## Human cultured cells over an interferon-β time course after siRNA knockdown of ribosomal proteins RPL28, RPS26 or RPS28

Human cultured cells were transfected with a control siRNA or with siRNAs against the ribosomal proteins RPL28 (large subunit), RPS26 or RPS28 (small subunit), then exposed to interferon-β for 0, 8, 12 or 24 hours. Interferon-β signals through the JAK-STAT pathway to switch on hundreds of interferon-stimulated genes, such as MX1, OAS3 and HLA class I. RPL28 had been reported to restrain a subset of these genes specifically; this study instead attributes that effect to a general reduction in ribosome availability. It asks whether fewer ribosomes change how the induced transcripts are translated. Whole-cell proteins were measured by label-free mass spectrometry.

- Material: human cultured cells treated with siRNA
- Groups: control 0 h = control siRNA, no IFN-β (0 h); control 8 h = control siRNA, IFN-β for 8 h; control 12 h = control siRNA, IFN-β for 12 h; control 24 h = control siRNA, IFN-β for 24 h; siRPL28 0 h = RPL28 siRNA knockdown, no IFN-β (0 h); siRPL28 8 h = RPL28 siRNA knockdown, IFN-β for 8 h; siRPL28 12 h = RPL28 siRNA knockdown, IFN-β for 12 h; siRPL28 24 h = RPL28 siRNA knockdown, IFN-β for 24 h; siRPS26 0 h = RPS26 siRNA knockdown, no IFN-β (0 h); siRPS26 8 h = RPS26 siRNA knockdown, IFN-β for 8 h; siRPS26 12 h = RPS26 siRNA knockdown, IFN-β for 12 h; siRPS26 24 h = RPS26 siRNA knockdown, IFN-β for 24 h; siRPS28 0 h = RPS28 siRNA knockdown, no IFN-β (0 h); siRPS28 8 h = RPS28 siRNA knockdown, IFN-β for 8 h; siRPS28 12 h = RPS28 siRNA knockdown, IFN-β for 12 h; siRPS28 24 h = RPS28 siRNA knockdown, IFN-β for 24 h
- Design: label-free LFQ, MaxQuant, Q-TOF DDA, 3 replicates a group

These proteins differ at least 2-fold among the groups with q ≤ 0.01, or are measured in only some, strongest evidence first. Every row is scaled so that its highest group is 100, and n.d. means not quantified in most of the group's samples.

Gene	Protein	control 0 h	control 8 h	control 12 h	control 24 h	siRPL28 0 h	siRPL28 8 h	siRPL28 12 h	siRPL28 24 h	siRPS26 0 h	siRPS26 8 h	siRPS26 12 h	siRPS26 24 h	siRPS28 0 h	siRPS28 8 h	siRPS28 12 h	siRPS28 24 h
MX1	Interferon-induced GTP-binding protein Mx1	64	90	98	100	7	27	46	87	20	41	63	97	38	47	66	86
HLA-C	HLA class I histocompatibility antigen, C alpha chain	68	62	75	84	19	29	37	70	17	29	59	72	42	60	67	100
LGALS3BP	Galectin-3-binding protein	73	60	72	59	22	50	49	60	31	32	75	71	52	77	96	100
HLA-A	HLA class I histocompatibility antigen, A alpha chain	65	73	83	88	28	34	49	70	23	36	48	70	56	58	67	100
RNF213	E3 ubiquitin-protein ligase RNF213	68	65	83	100	45	54	58	92	32	47	56	82	42	46	63	73
FTL	Ferritin light chain	63	91	84	100	78	91	76	98	34	56	52	60	22	33	40	35
OAS3	2'-5'-oligoadenylate synthase 3	96	79	85	85	37	43	48	81	62	49	84	85	87	67	92	100
PSME2	Proteasome activator complex subunit 2	82	94	94	89	69	64	70	100	64	61	66	59	70	45	57	61
RPS10	Small ribosomal subunit protein eS10	57	48	46	49	52	47	42	42	100	87	81	80	79	55	91	69
LAP3	Cytosol aminopeptidase	74	81	81	100	51	50	54	94	49	45	59	84	61	52	65	97
RPS7	Small ribosomal subunit protein eS7	44	54	59	50	44	50	52	44	89	100	85	75	77	62	64	77
NAMPT	Nicotinamide phosphoribosyltransferase	71	100	100	97	60	59	63	65	42	47	43	59	68	57	47	65
RPSA	Small ribosomal subunit protein uS2	69	56	65	64	47	53	55	47	89	83	100	95	91	72	88	86
FDXR	NADPH:adrenodoxin oxidoreductase, mitochondrial	84	86	85	84	95	100	88	72	42	63	53	49	45	52	49	42
ECH1	Delta(3,5)-Delta(2,4)-dienoyl-CoA isomerase, mitochondrial	50	49	56	53	86	80	90	69	80	85	78	74	79	100	81	88
ERO1A	ERO1-like protein alpha	75	94	84	81	82	100	99	74	45	66	62	60	84	92	68	79

Interferon-stimulated proteins, including MX1, LAP3, RNF213, HLA-A and HLA-C, climb with time after interferon, from starting levels that are lower in the ribosomal-protein knockdowns than in control cells. In control-siRNA cells these proteins are already fairly high before interferon is added. Small-subunit ribosomal proteins RPS10, RPS7 and RPSA are highest in RPS26-knockdown cells. 16 of 721 proteins passed a strict test for variation across the design.